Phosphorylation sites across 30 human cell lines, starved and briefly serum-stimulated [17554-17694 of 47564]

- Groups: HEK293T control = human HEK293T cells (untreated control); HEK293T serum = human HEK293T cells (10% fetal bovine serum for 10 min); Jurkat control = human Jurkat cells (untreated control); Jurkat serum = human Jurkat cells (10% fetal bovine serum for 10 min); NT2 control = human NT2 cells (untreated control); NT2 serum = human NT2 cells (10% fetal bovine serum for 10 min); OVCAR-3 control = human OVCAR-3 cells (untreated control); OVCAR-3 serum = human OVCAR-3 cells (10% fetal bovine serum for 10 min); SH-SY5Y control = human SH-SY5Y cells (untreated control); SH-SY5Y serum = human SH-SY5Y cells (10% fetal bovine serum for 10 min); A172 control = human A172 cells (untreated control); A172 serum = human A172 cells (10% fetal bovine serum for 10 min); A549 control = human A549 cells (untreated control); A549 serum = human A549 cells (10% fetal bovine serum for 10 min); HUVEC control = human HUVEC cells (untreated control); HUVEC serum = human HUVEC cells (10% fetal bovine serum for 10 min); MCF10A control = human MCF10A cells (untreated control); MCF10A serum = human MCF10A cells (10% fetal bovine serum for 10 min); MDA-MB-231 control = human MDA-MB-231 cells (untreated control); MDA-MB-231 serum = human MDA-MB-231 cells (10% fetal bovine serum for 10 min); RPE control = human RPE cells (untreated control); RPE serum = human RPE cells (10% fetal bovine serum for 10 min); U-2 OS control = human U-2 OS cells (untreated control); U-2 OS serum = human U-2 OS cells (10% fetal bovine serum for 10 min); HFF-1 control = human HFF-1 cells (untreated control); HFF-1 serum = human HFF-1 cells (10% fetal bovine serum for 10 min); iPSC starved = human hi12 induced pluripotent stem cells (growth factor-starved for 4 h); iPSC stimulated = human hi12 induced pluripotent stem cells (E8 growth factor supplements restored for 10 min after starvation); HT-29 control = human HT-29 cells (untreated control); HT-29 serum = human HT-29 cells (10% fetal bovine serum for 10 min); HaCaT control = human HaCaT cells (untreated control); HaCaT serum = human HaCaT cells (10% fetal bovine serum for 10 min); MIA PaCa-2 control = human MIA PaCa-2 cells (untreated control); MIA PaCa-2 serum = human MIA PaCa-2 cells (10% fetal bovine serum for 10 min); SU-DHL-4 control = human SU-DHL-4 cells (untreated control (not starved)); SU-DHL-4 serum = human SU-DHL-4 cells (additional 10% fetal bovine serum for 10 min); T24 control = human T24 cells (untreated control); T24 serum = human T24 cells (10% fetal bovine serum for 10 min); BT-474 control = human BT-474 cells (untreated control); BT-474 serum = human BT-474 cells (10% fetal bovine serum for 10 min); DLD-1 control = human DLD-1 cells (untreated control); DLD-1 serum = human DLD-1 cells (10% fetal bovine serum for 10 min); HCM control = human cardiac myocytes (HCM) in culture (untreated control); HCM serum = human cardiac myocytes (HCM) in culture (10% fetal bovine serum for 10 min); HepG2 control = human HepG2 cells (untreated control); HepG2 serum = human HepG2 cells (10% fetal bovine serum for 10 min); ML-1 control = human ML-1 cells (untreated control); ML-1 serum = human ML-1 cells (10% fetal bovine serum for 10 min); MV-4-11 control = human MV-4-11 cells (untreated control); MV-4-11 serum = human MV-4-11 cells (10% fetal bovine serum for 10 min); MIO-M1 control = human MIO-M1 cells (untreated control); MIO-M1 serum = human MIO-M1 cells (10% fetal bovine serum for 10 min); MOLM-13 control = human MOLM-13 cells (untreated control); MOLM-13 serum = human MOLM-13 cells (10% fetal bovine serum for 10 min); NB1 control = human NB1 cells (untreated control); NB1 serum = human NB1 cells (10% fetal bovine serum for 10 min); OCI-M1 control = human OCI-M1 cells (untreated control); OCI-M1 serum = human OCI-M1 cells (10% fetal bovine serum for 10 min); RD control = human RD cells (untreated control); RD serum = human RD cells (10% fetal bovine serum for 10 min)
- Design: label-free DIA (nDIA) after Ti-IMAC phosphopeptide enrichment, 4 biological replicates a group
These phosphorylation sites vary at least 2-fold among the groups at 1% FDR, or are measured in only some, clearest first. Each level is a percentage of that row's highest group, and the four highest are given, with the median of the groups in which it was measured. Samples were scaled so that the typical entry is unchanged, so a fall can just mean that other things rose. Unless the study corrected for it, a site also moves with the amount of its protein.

gene,residue,accession,protein,levels
ABL2,S936,P42684,Tyrosine-protein kinase ABL2,"NB1 serum (100), NB1 control (78), HUVEC serum (45), HUVEC control (44), median of 60 (19)"
MYO9B,S2109,Q13459,Unconventional myosin-IXb,"HUVEC serum (100), HFF-1 serum (96), HUVEC control (82), RPE control (57), median of 14 (31)"
NUP35,T265,Q8NFH5,Nucleoporin NUP35,"ML-1 control (100), RD serum (99), Jurkat serum (98), U-2 OS control (94), median of 54 (30)"
JPH1,T461,Q9HDC5,Junctophilin-1,"iPSC starved (100), Jurkat control (93), Jurkat serum (92), iPSC stimulated (78), median of 36 (16)"
PTPN21,S775,Q16825,Tyrosine-protein phosphatase non-receptor type 21,"U-2 OS control (100), U-2 OS serum (82), SH-SY5Y serum (77), SH-SY5Y control (75), median of 34 (23)"
LIG1,T195,P18858,DNA ligase 1,"MOLM-13 serum (100), MOLM-13 control (100), iPSC starved (97), iPSC stimulated (88), median of 60 (52)"
ZNF32,S69,P17041,Zinc finger protein 32,"Jurkat control (100), SH-SY5Y control (93), HEK293T control (56), HaCaT control (51), median of 24 (21)"
MAP4,T687,P27816,Microtubule-associated protein 4,"HCM serum (100), HCM control (74), MIO-M1 serum (62), MIO-M1 control (61), median of 60 (25)"
CHAMP1,S253,Q96JM3,Chromosome alignment-maintaining phosphoprotein 1,"HepG2 serum (100), HepG2 control (38), MDA-MB-231 serum (35), HUVEC serum (29), median of 16 (19)"
EPN1,S454,Q9Y6I3,Epsin-1,"MV-4-11 serum (100), MV-4-11 control (87), HFF-1 serum (48), HCM serum (41), median of 60 (12)"
NACA,S1639,E9PAV3,"Nascent polypeptide-associated complex subunit alpha, muscle-specific form","RD control (100), RD serum (96), NB1 control (16), NB1 serum (14), median of 6 (14)"
FTSJ3,S688,Q8IY81,pre-rRNA 2'-O-ribose RNA methyltransferase FTSJ3,"U-2 OS serum (100), HEK293T serum (93), Jurkat serum (92), iPSC stimulated (90), median of 52 (36)"
SPTBN1,S2169,Q01082,"Spectrin beta chain, non-erythrocytic 1","NT2 control (100), Jurkat control (57), OVCAR-3 control (57), T24 serum (55), median of 56 (20)"
MTCL1,S306,Q9Y4B5,Microtubule cross-linking factor 1,"A549 control (100), A549 serum (96), HCM control (86), T24 control (82), median of 56 (18)"
RRP15,S11,Q9Y3B9,RRP15-like protein,"OCI-M1 serum (100), OCI-M1 control (98), Jurkat control (77), Jurkat serum (73), median of 60 (22)"
RPL18A,S123,Q02543,Large ribosomal subunit protein eL20,"MOLM-13 serum (100), MOLM-13 control (92), MCF10A control (62), MCF10A serum (44), median of 60 (21)"
MAGED2,S2,Q9UNF1,Melanoma-associated antigen D2,"HEK293T control (100), SH-SY5Y control (77), NT2 control (76), T24 serum (66), median of 30 (14)"
KIF26B,S1724,Q2KJY2,Kinesin-like protein KIF26B,"NB1 control (100), NB1 serum (86), SH-SY5Y control (62), SH-SY5Y serum (57), median of 8 (4)"
TRIOBP,S1235,Q9H2D6,TRIO and F-actin-binding protein,"SH-SY5Y serum (100), ML-1 control (94), ML-1 serum (75), NT2 control (33), median of 18 (8)"
CCNYL1,S344,Q8N7R7,Cyclin-Y-like protein 1,"HFF-1 control (100), MCF10A control (80), HFF-1 serum (74), A549 control (70), median of 60 (26)"
MGA,S3059,Q8IWI9,MAX gene-associated protein,"SH-SY5Y serum (100), SH-SY5Y control (99), SU-DHL-4 control (93), SU-DHL-4 serum (86), median of 58 (34)"
ANKLE2,S919,Q86XL3,Ankyrin repeat and LEM domain-containing protein 2,"MIO-M1 control (100), RPE control (77), BT-474 control (70), NB1 serum (65), median of 60 (22)"
RNF19A,S66,Q9NV58,E3 ubiquitin-protein ligase RNF19A,"A549 serum (100), MOLM-13 control (59), MOLM-13 serum (53), BT-474 control (47), median of 44 (13)"
PKP3,S172,Q9Y446,Plakophilin-3,"HaCaT serum (100), HaCaT control (91), MCF10A serum (89), MCF10A control (75), median of 16 (31)"
APC,S2368,P25054,Adenomatous polyposis coli protein,"OVCAR-3 control (100), OVCAR-3 serum (98), iPSC stimulated (66), RD control (60), median of 32 (28)"
CRABP1,T7,P29762,Cellular retinoic acid-binding protein 1,"NB1 serum (100), NB1 control (98), iPSC starved (74), iPSC stimulated (66), median of 8 (23)"
PABIR1,S19,Q96E09,PPP2R1A-PPP2R2A-interacting phosphatase regulator 1,"HEK293T serum (100), MDA-MB-231 control (73), MDA-MB-231 serum (66), HEK293T control (51), median of 54 (8)"
LASP1,Y183,Q14847,LIM and SH3 domain protein 1,"BT-474 control (100), BT-474 serum (99), HT-29 control (16), HT-29 serum (16), median of 12 (10)"
PTOV1,S53,Q86YD1,Prostate tumor-overexpressed gene 1 protein,"HepG2 control (100), HepG2 serum (80), HT-29 serum (53), HEK293T control (39), median of 60 (12)"
PARD3,S201,Q8TEW0,Partitioning defective 3 homolog,"A549 control (100), A549 serum (69), T24 control (67), T24 serum (62), median of 48 (27)"
WIZ,T1337,O95785,Protein Wiz,"BT-474 serum (100), NB1 serum (97), NB1 control (97), BT-474 control (92), median of 60 (35)"
PCK2,S585,Q16822,"Phosphoenolpyruvate carboxykinase [GTP], mitochondrial","HepG2 control (100), HepG2 serum (72), OCI-M1 serum (6), OCI-M1 control (4), median of 14 (2)"
F2RL1,S373,P55085,Proteinase-activated receptor 2,"A549 control (100), A549 serum (78), MDA-MB-231 control (66), HCM serum (59), median of 36 (19)"
CTPS1,S575,P17812,CTP synthase 1,"Jurkat control (100), SU-DHL-4 control (81), MIA PaCa-2 serum (76), SU-DHL-4 serum (74), median of 60 (20)"
MED13L,S1081,Q71F56,Mediator of RNA polymerase II transcription subunit 13-like,"MV-4-11 control (100), MV-4-11 serum (93), MDA-MB-231 serum (62), MDA-MB-231 control (62), median of 50 (24)"
PRRG4,S222,Q9BZD6,Transmembrane gamma-carboxyglutamic acid protein 4,"HaCaT serum (100), HaCaT control (85), MCF10A serum (79), OVCAR-3 serum (46), median of 16 (14)"
ERCC6,S158,Q03468,DNA excision repair protein ERCC-6,"RPE serum (100), RPE control (97), HEK293T control (72), OVCAR-3 control (63), median of 60 (23)"
JADE3,S566,Q92613,Protein Jade-3,"BT-474 serum (100), BT-474 control (93), SH-SY5Y serum (83), SH-SY5Y control (81), median of 60 (22)"
AMFR,S542,Q9UKV5,E3 ubiquitin-protein ligase AMFR,"DLD-1 serum (100), HCM serum (84), HFF-1 serum (65), T24 serum (62), median of 60 (18)"
GATAD2A,T189,Q86YP4,Transcriptional repressor p66-alpha,"iPSC stimulated (100), NT2 control (93), iPSC starved (87), NT2 serum (80), median of 60 (17)"
TJAP1,S214,Q5JTD0,Tight junction-associated protein 1,"HFF-1 serum (100), HCM serum (93), NB1 serum (64), U-2 OS serum (63), median of 60 (30)"
NFIC,S343,P08651,Nuclear factor 1 C-type,"MDA-MB-231 control (100), MIO-M1 serum (87), HFF-1 serum (83), HCM serum (83), median of 54 (37)"
SON,S1026,P18583,Protein SON,"HepG2 serum (100), HepG2 control (84), DLD-1 serum (65), MV-4-11 serum (64), median of 60 (31)"
RAF1,S642,P04049,RAF proto-oncogene serine/threonine-protein kinase,"NB1 serum (100), HCM serum (77), NB1 control (73), RPE serum (72), median of 60 (19)"
TOMM70,S91,O94826,Mitochondrial import receptor subunit TOM70,"MCF10A control (100), HFF-1 control (91), HaCaT control (84), HFF-1 serum (76), median of 60 (38)"
MED19,S194,A0JLT2,Mediator of RNA polymerase II transcription subunit 19,"HaCaT control (100), Jurkat serum (93), Jurkat control (88), DLD-1 control (79), median of 60 (29)"
VEPH1,T422,Q14D04,Ventricular zone-expressed PH domain-containing protein homolog 1,"RPE control (100), HUVEC serum (83), HUVEC control (78), RPE serum (44), median of 16 (19)"
EPRS1,S1336,P07814,Bifunctional glutamate/proline--tRNA ligase,"OVCAR-3 control (100), DLD-1 control (89), OVCAR-3 serum (79), A549 control (74), median of 20 (46)"
FAM167A,S45,Q96KS9,Protein FAM167A,"NB1 serum (100), NB1 control (85), RPE serum (35), RPE control (32), median of 16 (14)"
ZFHX3,S571,Q15911,Zinc finger homeobox protein 3,"BT-474 serum (100), HCM serum (50), T24 serum (41), DLD-1 serum (29), median of 16 (14)"
GOLGA3,S389,Q08378,Golgin subfamily A member 3,"RD control (100), HCM control (98), MIO-M1 serum (91), RD serum (90), median of 56 (27)"
DTX2,S217,Q86UW9,Probable E3 ubiquitin-protein ligase DTX2,"A172 serum (100), A172 control (81), MIO-M1 serum (62), MDA-MB-231 serum (56), median of 20 (10)"
PSME2,S10,Q9UL46,Proteasome activator complex subunit 2,"SU-DHL-4 control (100), OCI-M1 control (92), SU-DHL-4 serum (91), OCI-M1 serum (86), median of 58 (24)"
KMT2C,S1947,Q8NEZ4,Histone-lysine N-methyltransferase 2C,"HT-29 control (100), SU-DHL-4 serum (99), SU-DHL-4 control (87), BT-474 control (83), median of 60 (15)"
FXYD3,S84,Q14802,FXYD domain-containing ion transport regulator 3,"MCF10A control (100), HaCaT serum (95), HaCaT control (95), MCF10A serum (81), median of 10 (26)"
PABPC4,S39,Q13310,Polyadenylate-binding protein 4,"OCI-M1 serum (100), OCI-M1 control (94), SU-DHL-4 control (48), MOLM-13 serum (46), median of 16 (19)"
BRCA2,S648,P51587,Breast cancer type 2 susceptibility protein,"MV-4-11 control (100), MV-4-11 serum (83), iPSC stimulated (67), iPSC starved (55), median of 20 (25)"
AFTPH,S226,Q6ULP2,Aftiphilin,"U-2 OS serum (100), U-2 OS control (72), BT-474 serum (40), A172 serum (30), median of 42 (11)"
CTNNA2,S42,P26232,Catenin alpha-2,"OVCAR-3 control (100), OVCAR-3 serum (72), RD serum (53), RD control (50), median of 20 (30)"
WDR20,S360,Q8TBZ3,WD repeat-containing protein 20,"OVCAR-3 control (100), OVCAR-3 serum (100), T24 serum (84), MCF10A control (69), median of 50 (41)"
TTC33,T251,Q6PID6,Tetratricopeptide repeat protein 33,"SU-DHL-4 control (100), SU-DHL-4 serum (90), HEK293T serum (88), HEK293T control (83), median of 36 (18)"
FAS,S243,P25445,Tumor necrosis factor receptor superfamily member 6,"MCF10A control (100), MCF10A serum (80), HCM control (45), HCM serum (34), median of 16 (9)"
ARCN1,T437,P48444,Coatomer subunit delta,"MOLM-13 control (100), MOLM-13 serum (100), ML-1 control (28), ML-1 serum (22), median of 22 (3)"
POLL,T173,Q9UGP5,DNA polymerase lambda,"A549 control (100), HepG2 control (95), OCI-M1 control (94), A549 serum (86), median of 42 (30)"
ARHGAP1,S50,Q07960,Rho GTPase-activating protein 1,"T24 serum (100), A172 control (68), OVCAR-3 control (67), OVCAR-3 serum (64), median of 34 (15)"
MECOM,T755,Q03112,Histone-lysine N-methyltransferase MECOM,"HUVEC control (100), HUVEC serum (98), HT-29 serum (57), HT-29 control (54), median of 32 (17)"
CEP164,S472,Q9UPV0,Centrosomal protein of 164 kDa,"NB1 serum (100), NB1 control (88), SU-DHL-4 control (81), SH-SY5Y control (61), median of 60 (15)"
CHTF18,S73,Q8WVB6,Chromosome transmission fidelity protein 18 homolog,"OVCAR-3 serum (100), OVCAR-3 control (97), U-2 OS serum (94), HT-29 serum (82), median of 38 (36)"
S1PR1,S351,P21453,Sphingosine 1-phosphate receptor 1,"HUVEC serum (100), HUVEC control (72), HFF-1 control (9), HFF-1 serum (8), median of 8 (1)"
NBEAL1,S1406,Q6ZS30,Neurobeachin-like protein 1,"HT-29 serum (100), HT-29 control (93), OVCAR-3 control (61), MIA PaCa-2 serum (57), median of 44 (15)"
ZNF148,S412,Q9UQR1,Zinc finger protein 148,"U-2 OS serum (100), RPE serum (94), DLD-1 serum (79), HCM serum (79), median of 60 (30)"
LMNB1,S308,P20700,Lamin-B1,"MOLM-13 serum (100), MOLM-13 control (93), SU-DHL-4 control (86), SU-DHL-4 serum (57), median of 22 (12)"
HIVEP2,S1085,P31629,Transcription factor HIVEP2,"MCF10A serum (100), MCF10A control (92), NB1 serum (73), HCM control (70), median of 40 (23)"
MVB12A,S175,Q96EY5,Multivesicular body subunit 12A,"HUVEC serum (100), RD control (84), RD serum (82), HUVEC control (70), median of 16 (13)"
DENND4C,S1225,Q5VZ89,DENN domain-containing protein 4C,"DLD-1 serum (100), HCM serum (86), RPE serum (75), NB1 serum (74), median of 60 (14)"
STK3,S444,Q13188,Serine/threonine-protein kinase 3,"HFF-1 control (100), RPE control (82), RPE serum (72), HFF-1 serum (52), median of 34 (14)"
PABPC1,T319,P11940,Polyadenylate-binding protein 1,"SU-DHL-4 control (100), MOLM-13 serum (80), SU-DHL-4 serum (69), MOLM-13 control (64), median of 16 (35)"
ZYX,S344,Q15942,Zyxin,"HFF-1 serum (100), HCM serum (56), HUVEC serum (50), HUVEC control (49), median of 60 (13)"
PHGDH,T353,O43175,D-3-phosphoglycerate dehydrogenase,"MOLM-13 serum (100), MOLM-13 control (61), OVCAR-3 control (57), MIO-M1 control (51), median of 30 (16)"
RBMX2,S188,Q9Y388,"RNA-binding motif protein, X-linked 2","Jurkat control (100), SU-DHL-4 control (90), HaCaT control (88), T24 control (86), median of 60 (16)"
SEC61B,S49,P60468,Protein transport protein Sec61 subunit beta,"T24 serum (100), RPE serum (100), HFF-1 serum (79), U-2 OS serum (70), median of 60 (19)"
GLIS3,S623,Q8NEA6,Zinc finger protein GLIS3,"A549 control (100), OVCAR-3 control (89), A549 serum (82), OVCAR-3 serum (79), median of 32 (12)"
ARHGEF18,S94,Q6ZSZ5,Rho guanine nucleotide exchange factor 18,"MOLM-13 serum (100), MV-4-11 serum (95), MOLM-13 control (93), SU-DHL-4 control (91), median of 10 (83)"
CCDC88C,S1428,Q9P219,Protein Daple,"MDA-MB-231 serum (100), HepG2 serum (87), MCF10A serum (75), MDA-MB-231 control (67), median of 24 (17)"
LMNB1,S210,P20700,Lamin-B1,"SU-DHL-4 serum (100), MIA PaCa-2 control (90), MIA PaCa-2 serum (82), T24 serum (78), median of 44 (13)"
CABIN1,S2159,Q9Y6J0,Calcineurin-binding protein cabin-1,"Jurkat control (100), RPE serum (68), Jurkat serum (46), BT-474 serum (36), median of 52 (6)"
ARID3B,S543,Q8IVW6,AT-rich interactive domain-containing protein 3B,"iPSC stimulated (100), NT2 control (99), iPSC starved (98), NT2 serum (81), median of 20 (7)"
WDR62,S1348,O43379,WD repeat-containing protein 62,"A172 serum (100), MDA-MB-231 control (96), A172 control (93), A549 serum (82), median of 60 (22)"
OTUD4,S443,Q01804,OTU domain-containing protein 4,"A172 serum (100), iPSC stimulated (86), A172 control (85), OVCAR-3 serum (82), median of 60 (40)"
SLC16A2,S532,P36021,Monocarboxylate transporter 8,"iPSC stimulated (100), MCF10A serum (88), iPSC starved (38), MCF10A control (34), median of 22 (8)"
BMPR2,S194,Q13873,Bone morphogenetic protein receptor type-2,"HUVEC control (100), HUVEC serum (97), BT-474 control (47), U-2 OS control (37), median of 36 (14)"
TM7SF3,T566,Q9NS93,Transmembrane 7 superfamily member 3,"HCM control (100), MIO-M1 control (50), HCM serum (31), HT-29 control (22), median of 26 (9)"
PACSIN3,S311,Q9UKS6,Protein kinase C and casein kinase substrate in neurons protein 3,"U-2 OS serum (100), RPE serum (50), MCF10A serum (26), A549 serum (24), median of 18 (8)"
SND1,S150,Q7KZF4,Staphylococcal nuclease domain-containing protein 1,"SU-DHL-4 control (100), SU-DHL-4 serum (96), HUVEC control (66), HUVEC serum (53), median of 60 (12)"
ASPM,T647,Q8IZT6,Abnormal spindle-like microcephaly-associated protein,"BT-474 serum (100), BT-474 control (71), NB1 serum (68), NB1 control (53), median of 36 (11)"
ORAI2,Y34,Q96SN7,Protein orai-2,"RPE serum (100), MIO-M1 control (63), MIO-M1 serum (51), RD control (39), median of 28 (12)"
ATF2,S307,P15336,Cyclic AMP-dependent transcription factor ATF-2,"HT-29 serum (100), HT-29 control (79), RPE serum (75), HCM serum (69), median of 60 (17)"
NFKB1,S907,P19838,Nuclear factor NF-kappa-B p105 subunit,"HCM serum (100), DLD-1 serum (62), HFF-1 serum (60), MDA-MB-231 serum (58), median of 60 (34)"
STX7,T79,O15400,Syntaxin-7,"SU-DHL-4 control (100), HUVEC control (89), SU-DHL-4 serum (88), HUVEC serum (83), median of 60 (13)"
CCNT2,T597,O60583,Cyclin-T2,"RPE control (100), MCF10A control (99), MCF10A serum (90), HUVEC control (76), median of 38 (22)"
SCAP,S822,Q12770,Sterol regulatory element-binding protein cleavage-activating protein,"HepG2 serum (100), HepG2 control (93), HFF-1 control (88), MCF10A serum (87), median of 60 (36)"
INPPL1,S132,O15357,"Phosphatidylinositol 3,4,5-trisphosphate 5-phosphatase 2","OCI-M1 serum (100), A172 control (95), A172 serum (88), OCI-M1 control (71), median of 52 (17)"
ANAPC1,T291,Q9H1A4,Anaphase-promoting complex subunit 1,"OCI-M1 control (100), OCI-M1 serum (95), HEK293T control (74), HEK293T serum (73), median of 56 (24)"
USP10,S226,Q14694,Ubiquitin carboxyl-terminal hydrolase 10,"DLD-1 serum (100), MIA PaCa-2 serum (88), U-2 OS serum (70), MIA PaCa-2 control (46), median of 16 (9)"
SRRM2,T2247,Q9UQ35,Serine/arginine repetitive matrix protein 2,"T24 control (100), MIA PaCa-2 serum (95), MIA PaCa-2 control (81), T24 serum (57), median of 42 (19)"
HEXIM2,S81,Q96MH2,Protein HEXIM2,"SU-DHL-4 serum (100), SU-DHL-4 control (85), HepG2 control (61), OVCAR-3 control (36), median of 40 (17)"
HDAC3,S74,O15379,Histone deacetylase 3,"MCF10A control (100), MCF10A serum (98), MV-4-11 serum (76), MV-4-11 control (73), median of 60 (21)"
EPB41L3,S443,Q9Y2J2,Band 4.1-like protein 3,"U-2 OS control (100), HUVEC control (91), HUVEC serum (91), U-2 OS serum (87), median of 24 (20)"
NUP98,S1816,P52948,Nuclear pore complex protein Nup98-Nup96,"A172 serum (100), HFF-1 control (91), A172 control (85), MIO-M1 control (79), median of 52 (38)"
ACSL3,T688,O95573,Fatty acid CoA ligase Acsl3,"HepG2 serum (100), HepG2 control (86), HCM control (32), HCM serum (29), median of 54 (10)"
BMPR2,S515,Q13873,Bone morphogenetic protein receptor type-2,"HUVEC serum (100), HUVEC control (35), U-2 OS serum (11), RD serum (11), median of 34 (3)"
PRKD1,S397,Q15139,Serine/threonine-protein kinase D1,"HFF-1 serum (100), HFF-1 control (97), HCM serum (67), RPE control (55), median of 60 (21)"
KANSL3,S536,Q9P2N6,KAT8 regulatory NSL complex subunit 3,"Jurkat control (100), NT2 control (90), Jurkat serum (83), SH-SY5Y control (83), median of 40 (42)"
TBC1D23,T514,Q9NUY8,TBC1 domain family member 23,"HCM serum (100), OCI-M1 control (81), MIO-M1 serum (79), OCI-M1 serum (77), median of 56 (31)"
EMD,S8,P50402,Emerin,"A172 serum (100), MIA PaCa-2 control (78), Jurkat serum (76), A172 control (61), median of 58 (14)"
TP53BP1,S507,Q12888,TP53-binding protein 1,"ML-1 serum (100), T24 serum (74), RD serum (66), RD control (55), median of 20 (26)"
LARP6,S384,Q9BRS8,La-related protein 6,"HCM control (100), HCM serum (44), T24 control (20), ML-1 control (20), median of 24 (8)"
JADE1,S603,Q6IE81,Protein Jade-1,"NT2 control (100), NT2 serum (20), T24 serum (20), SH-SY5Y control (20), median of 24 (7)"
MED24,S862,O75448,Mediator of RNA polymerase II transcription subunit 24,"MCF10A serum (100), MV-4-11 control (98), U-2 OS serum (92), MIO-M1 serum (91), median of 60 (28)"
PRP4K,S277,Q13523,Serine/threonine-protein kinase PRP4 homolog,"MIA PaCa-2 serum (100), MIA PaCa-2 control (81), HT-29 serum (76), Jurkat control (74), median of 60 (12)"
LUZP1,S57,Q86V48,Leucine zipper protein 1,"HUVEC control (100), HUVEC serum (99), HaCaT serum (65), HepG2 serum (58), median of 56 (18)"
PRRC2A,T782,P48634,Protein PRRC2A,"HT-29 control (100), HaCaT control (95), HT-29 serum (79), OVCAR-3 control (69), median of 60 (21)"
INPP5F,S942,Q9Y2H2,Phosphatidylinositide phosphatase SAC2,"A172 control (100), RPE control (98), A172 serum (97), MCF10A control (93), median of 60 (45)"
NUP98,S1023,P52948,Nuclear pore complex protein Nup98-Nup96,"NT2 control (100), HaCaT control (99), SU-DHL-4 control (91), SU-DHL-4 serum (86), median of 58 (27)"
HIVEP1,S1753,P15822,Zinc finger protein 40,"DLD-1 control (100), HUVEC control (97), BT-474 control (97), HUVEC serum (75), median of 46 (29)"
SPTBN1,S2102,Q01082,"Spectrin beta chain, non-erythrocytic 1","HaCaT control (100), HaCaT serum (82), HCM control (49), HT-29 serum (45), median of 56 (14)"
NCOA2,S493,Q15596,Nuclear receptor coactivator 2,"MOLM-13 control (100), MOLM-13 serum (94), HT-29 control (85), HT-29 serum (79), median of 60 (27)"
FARP1,T24,Q9Y4F1,"FERM, ARHGEF and pleckstrin domain-containing protein 1","HFF-1 control (100), HFF-1 serum (78), HepG2 serum (39), HepG2 control (34), median of 48 (10)"
ZEB1,S342,P37275,Zinc finger E-box-binding homeobox 1,"HFF-1 serum (100), HFF-1 control (48), HCM control (31), MIO-M1 serum (24), median of 18 (4)"
EIF4G2,S602,P78344,Eukaryotic translation initiation factor 4 gamma 2,"SU-DHL-4 control (100), OCI-M1 control (93), OCI-M1 serum (91), SU-DHL-4 serum (65), median of 28 (16)"
TMCC3,S226,Q9ULS5,Transmembrane and coiled-coil domain protein 3,"OVCAR-3 control (100), OVCAR-3 serum (86), HUVEC control (71), HUVEC serum (69), median of 32 (8)"
GTF2B,S76,Q00403,Transcription initiation factor IIB,"U-2 OS control (100), RD serum (91), U-2 OS serum (90), MV-4-11 serum (86), median of 60 (34)"
ZNF217,S890,O75362,Zinc finger protein 217,"BT-474 serum (100), iPSC stimulated (85), BT-474 control (83), NT2 serum (78), median of 58 (15)"
FRMD4A,S335,Q9P2Q2,FERM domain-containing protein 4A,"HCM serum (100), HCM control (100), RPE control (85), RPE serum (77), median of 38 (12)"
RBM25,S683,P49756,RNA-binding protein 25,"T24 control (100), HEK293T control (99), iPSC starved (96), OVCAR-3 control (96), median of 50 (32)"
LPIN2,S125,Q92539,Phosphatidate phosphatase LPIN2,"T24 serum (100), MDA-MB-231 serum (60), MDA-MB-231 control (55), HepG2 serum (51), median of 36 (13)"
MRPL19,S77,P49406,Large ribosomal subunit protein bL19m,"HepG2 control (100), HepG2 serum (93), MOLM-13 control (93), MOLM-13 serum (91), median of 48 (36)"
DCAF1,S895,Q9Y4B6,DDB1- and CUL4-associated factor 1,"NT2 control (100), iPSC stimulated (95), iPSC starved (89), NT2 serum (89), median of 60 (31)"
EIF2D,S361,P41214,Eukaryotic translation initiation factor 2D,"HepG2 control (100), HepG2 serum (91), iPSC stimulated (85), iPSC starved (74), median of 40 (39)"
MTFR2,S379,Q6P444,Mitochondrial fission regulator 2,"T24 control (100), MDA-MB-231 control (91), MDA-MB-231 serum (89), MOLM-13 serum (79), median of 30 (22)"
KATNIP,S185,O60303,Katanin-interacting protein,"HFF-1 serum (100), HT-29 serum (81), HUVEC control (79), HT-29 control (69), median of 36 (34)"